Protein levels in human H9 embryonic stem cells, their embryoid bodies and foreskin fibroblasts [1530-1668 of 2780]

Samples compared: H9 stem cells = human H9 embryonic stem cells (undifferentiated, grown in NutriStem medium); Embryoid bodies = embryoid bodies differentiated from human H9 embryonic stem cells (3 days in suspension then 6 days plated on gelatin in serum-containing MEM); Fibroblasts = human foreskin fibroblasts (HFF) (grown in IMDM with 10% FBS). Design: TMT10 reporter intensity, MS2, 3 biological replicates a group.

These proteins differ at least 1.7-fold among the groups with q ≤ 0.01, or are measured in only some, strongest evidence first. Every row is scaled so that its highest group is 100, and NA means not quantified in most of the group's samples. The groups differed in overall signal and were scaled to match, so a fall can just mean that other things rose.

| Gene | Name | H9 stem cells | Embryoid bodies | Fibroblasts |
| --- | --- | --- | --- | --- |
| EML3 | Echinoderm microtubule-associated protein-like 3 | 50 | 59 | 100 |
| ERGIC3 | Endoplasmic reticulum-Golgi intermediate compartment protein 3 | 51 | 53 | 100 |
| COMMD6 | COMM domain-containing protein 6 | 50 | 61 | 100 |
| NPC1 | NPC intracellular cholesterol transporter 1 | 51 | 52 | 100 |
| TMF1 | TATA element modulatory factor | 53 | 51 | 100 |
| SOX11 | Transcription factor SOX-11 | 85 | 100 | 47 |
| SIGMAR1 | Sigma non-opioid intracellular receptor 1 | 48 | 65 | 100 |
| EFEMP1 | EGF-containing fibulin-like extracellular matrix protein 1 | 48 | 100 | 79 |
| MFGE8 | Lactadherin | 100 | 64 | 50 |
| EXOSC5 | Exosome complex component RRP46 | 100 | 98 | 51 |
| SNTB2 | Beta-2-syntrophin | 50 | 63 | 100 |
| STK24 | Serine/threonine-protein kinase 24 | 65 | 50 | 100 |
| HEMK2 | Methyltransferase HEMK2 | 48 | 64 | 100 |
| SEMA4B | Semaphorin-4B | 100 | 68 | 41 |
| SLC17A5 | Sialin | 45 | 52 | 100 |
| SYNM | Synemin | 44 | 66 | 100 |
| P3H3 | Prolyl 3-hydroxylase 3 | 50 | 56 | 100 |
| BLZF1 | Golgin-45 | 44 | 52 | 100 |
| ITGA6 | Integrin alpha-6 | 68 | 50 | 100 |
| RAB11FIP4 | Rab11 family-interacting protein 4 | 43 | 96 | 100 |
| MYO10 | Unconventional myosin-X | 56 | 51 | 100 |
| UBE3B | Ubiquitin-protein ligase E3B | 43 | 57 | 100 |
| PDCD2 | Programmed cell death protein 2 | 66 | 49 | 100 |
| CHAMP1 | Chromosome alignment-maintaining phosphoprotein 1 | 74 | 100 | 50 |
| VAT1L | Synaptic vesicle membrane protein VAT-1 homolog-like | 100 | 95 | 50 |
| DUT | Deoxyuridine 5'-triphosphate nucleotidohydrolase, mitochondrial | 100 | 63 | 50 |
| HNRNPDL | Heterogeneous nuclear ribonucleoprotein D-like | 95 | 100 | 51 |
| KIF11 | Kinesin-like protein KIF11 | 100 | 67 | 50 |
| CSTB | Cystatin-B | 45 | 47 | 100 |
| HAT1 | Histone acetyltransferase type B catalytic subunit | 100 | 94 | 51 |
| ZNF608 | Zinc finger protein 608 | 72 | 100 | 47 |
| CD47 | Leukocyte surface antigen CD47 | 39 | 66 | 100 |
| TESC | Calcineurin B homologous protein 3 | 100 | 49 | 29 |
| RTN4 | Reticulon-4 | 62 | 50 | 100 |
| FGD4 | FYVE, RhoGEF and PH domain-containing protein 4 | 100 | 69 | 50 |
| COL14A1 | Collagen alpha-1(XIV) chain | 88 | 100 | 51 |
| DPF2 | Zinc finger protein ubi-d4 | 90 | 100 | 51 |
| DAAM1 | Disheveled-associated activator of morphogenesis 1 | 85 | 100 | 45 |
| BAD | Bcl2-associated agonist of cell death | 44 | 59 | 100 |
| MAL2 | Protein MAL2 | 100 | 60 | 46 |
| WASHC2A | WASH complex subunit 2A | 51 | 55 | 100 |
| TDG | G/T mismatch-specific thymine DNA glycosylase | 86 | 100 | 46 |
| SH3RF1 | E3 ubiquitin-protein ligase SH3RF1 | 51 | 57 | 100 |
| ZFHX2 | Zinc finger homeobox protein 2 | 100 | 76 | 39 |
| SPR | Sepiapterin reductase | 50 | 50 | 100 |
| AGPAT4 | 1-acyl-sn-glycerol-3-phosphate acyltransferase delta | 67 | 100 | 49 |
| PLCD1 | 1-phosphatidylinositol 4,5-bisphosphate phosphodiesterase delta-1 | 50 | 78 | 100 |
| SOX5 | Transcription factor SOX-5 | 43 | 100 | 40 |
| NOVA1 | RNA-binding protein Nova-1 | 71 | 100 | 48 |
| MDFIC | MyoD family inhibitor domain-containing protein | 50 | 50 | 100 |
| TAX1BP3 | Tax1-binding protein 3 | 54 | 51 | 100 |
| GALNT7 | N-acetylgalactosaminyltransferase 7 | 100 | 61 | 48 |
| NMNAT1 | Nicotinamide/nicotinic acid mononucleotide adenylyltransferase 1 | 49 | 82 | 100 |
| VEZF1 | Vascular endothelial zinc finger 1 | 86 | 100 | 50 |
| ARPC1A | Actin related protein 2/3 complex subunit 1A | 51 | 52 | 100 |
| SUCO | SUN domain-containing ossification factor | 50 | 100 | 64 |
| RTKN2 | Rhotekin-2 | 100 | 77 | 44 |
| WNK2 | Serine/threonine-protein kinase WNK2 | 93 | 100 | 51 |
| CYP7B1 | Cytochrome P450 7B1 | 46 | 100 | 49 |
| SLC25A13 | Electrogenic aspartate/glutamate antiporter SLC25A13, mitochondrial | 84 | 100 | 50 |
| CTPS2 | CTP synthase 2 | 90 | 100 | 50 |
| LIX1L | LIX1-like protein | 46 | 78 | 100 |
| LRATD2 | Protein LRATD2 | 51 | 100 | 53 |
| EXT1 | Exostosin-1 | 42 | 53 | 100 |
| BGN | Biglycan | 50 | 96 | 100 |
| RTKN | Rhotekin | 100 | 67 | 47 |
| PCBP4 | Poly(rC)-binding protein 4 | 47 | 70 | 100 |
| LNPK | Endoplasmic reticulum junction formation protein lunapark | 22 | 56 | 100 |
| NPR2 | Atrial natriuretic peptide receptor 2 | 49 | 48 | 100 |
| PSME1 | Proteasome activator complex subunit 1 | 50 | 73 | 100 |
| KIAA1217 | Sickle tail protein homolog | 62 | 100 | 51 |
| SORBS3 | Vinexin | 50 | 66 | 100 |
| CBX6 | Chromobox protein homolog 6 | 49 | 54 | 100 |
| PALM | Paralemmin-1 | 52 | 100 | 53 |
| NFATC4 | Nuclear factor of activated T-cells, cytoplasmic 4 | 50 | 61 | 100 |
| GGA2 | ADP-ribosylation factor-binding protein GGA2 | 71 | 100 | 50 |
| RHOG | Rho-related GTP-binding protein RhoG | 54 | 50 | 100 |
| CEBPD | CCAAT/enhancer-binding protein delta | 41 | 40 | 100 |
| ZNF185 | Zinc finger protein 185 | 52 | 100 | 93 |
| ATP13A3 | Polyamine-transporting ATPase 13A3 | 45 | 45 | 100 |
| ALG8 | Dolichyl pyrophosphate Glc1Man9GlcNAc2 alpha-1,3-glucosyltransferase | 100 | 80 | 50 |
| TARS1 | Threonine--tRNA ligase 1, cytoplasmic | 100 | 52 | 53 |
| LRRFIP2 | Leucine-rich repeat flightless-interacting protein 2 | 44 | 39 | 100 |
| GABARAPL1 | Gamma-aminobutyric acid receptor-associated protein-like 1 | 47 | 48 | 100 |
| G6PD | Glucose-6-phosphate 1-dehydrogenase | 54 | 52 | 100 |
| WASH3P/WASH2P/WASHC1 | Putative WAS protein family homolog 3 | 51 | 61 | 100 |
| KLC1 | Kinesin light chain 1 | 51 | 57 | 100 |
| CCDC50 | Coiled-coil domain-containing protein 50 | 50 | 71 | 100 |
| XRN1 | 5'-3' exoribonuclease 1 | 51 | 59 | 100 |
| MRI1 | Methylthioribose-1-phosphate isomerase | 52 | 52 | 100 |
| ECHS1 | Enoyl-CoA hydratase, mitochondrial | 100 | 96 | 52 |
| JRKL | Jerky protein homolog-like | 44 | 49 | 100 |
| QSER1 | Glutamine and serine-rich protein 1 | 100 | 67 | 50 |
| SCUBE3 | Signal peptide, CUB and EGF-like domain-containing protein 3 | 43 | 100 | 87 |
| FTSJ1 | tRNA (cytidine(32)/guanosine(34)-2'-O)-methyltransferase | 51 | 52 | 100 |
| PDS5B | Sister chromatid cohesion protein PDS5 homolog B | 81 | 100 | 51 |
| SHQ1 | Protein SHQ1 homolog | 100 | 91 | 47 |
| HGS | Hepatocyte growth factor-regulated tyrosine kinase substrate | 51 | 59 | 100 |
| RER1 | Protein RER1 | 50 | 49 | 100 |
| ASB6 | Ankyrin repeat and SOCS box protein 6 | 59 | 48 | 100 |
| CECR2 | Chromatin remodeling regulator CECR2 | 100 | 76 | 51 |
| PHC2 | Polyhomeotic-like protein 2 | 44 | 100 | 67 |
| SLIT2 | Slit homolog 2 protein | 51 | 89 | 100 |
| RIPK2 | Receptor-interacting serine/threonine-protein kinase 2 | 56 | 51 | 100 |
| DTNA | Dystrobrevin alpha | 68 | 100 | 51 |
| TMEM134 | Transmembrane protein 134 | 43 | 50 | 100 |
| SUPT16H | FACT complex subunit SPT16 | 100 | 93 | 52 |
| CALR | Calreticulin | 51 | 50 | 100 |
| CAP2 | Adenylyl cyclase-associated protein 2 | 51 | 93 | 100 |
| CDC42EP2 | Cdc42 effector protein 2 | 62 | 48 | 100 |
| DPP9 | Dipeptidyl peptidase 9 | 54 | 52 | 100 |
| MCM6 | DNA replication licensing factor MCM6 | 100 | 89 | 51 |
| GSTP1 | Glutathione S-transferase P | 58 | 100 | 51 |
| NSF | Vesicle-fusing ATPase | 51 | 64 | 100 |
| GSDMD | Gasdermin-D | 70 | 46 | 100 |
| RPA1 | Replication protein A 70 kDa DNA-binding subunit | 84 | 100 | 51 |
| PKM | Pyruvate kinase PKM | 51 | 67 | 100 |
| TGOLN2 | Trans-Golgi network integral membrane protein 2 | 70 | 49 | 100 |
| ZMYM4 | Zinc finger MYM-type protein 4 | 98 | 100 | 52 |
| TLE3 | Transducin-like enhancer protein 3 | 75 | 100 | 49 |
| CCDC22 | Coiled-coil domain-containing protein 22 | 45 | 64 | 100 |
| GAB1 | GRB2-associated-binding protein 1 | 75 | 100 | 47 |
| IRS2 | Insulin receptor substrate 2 | 50 | 76 | 100 |
| JUP | Junction plakoglobin | 87 | 100 | 51 |
| BIN3 | Bridging integrator 3 | 50 | 65 | 100 |
| CLN3 | Battenin | 44 | 58 | 100 |
| STK33 | Serine/threonine-protein kinase 33 | 93 | 100 | 52 |
| HMMR | Hyaluronan mediated motility receptor | 100 | 52 | 56 |
| SDC1 | Syndecan-1 | 60 | 51 | 100 |
| FLRT2 | Leucine-rich repeat transmembrane protein FLRT2 | 44 | 88 | 100 |
| LACTB | Serine beta-lactamase-like protein LACTB, mitochondrial | 49 | 50 | 100 |
| TOM1 | Target of Myb1 membrane trafficking protein | 51 | 61 | 100 |
| SUMF2 | Inactive C-alpha-formylglycine-generating enzyme 2 | 52 | 55 | 100 |
| WASHC4 | WASH complex subunit 4 | 40 | 49 | 100 |
| EPB41L5 | Band 4.1-like protein 5 | 73 | 100 | 51 |
| ZMAT4 | Zinc finger matrin-type protein 4 | 100 | 86 | 41 |
| SMAP2 | Stromal membrane-associated protein 2 | 51 | 59 | 100 |
| PRKCZ | Protein kinase C zeta type | 100 | 86 | 51 |
| RCN2 | Reticulocalbin-2 | 66 | 100 | 51 |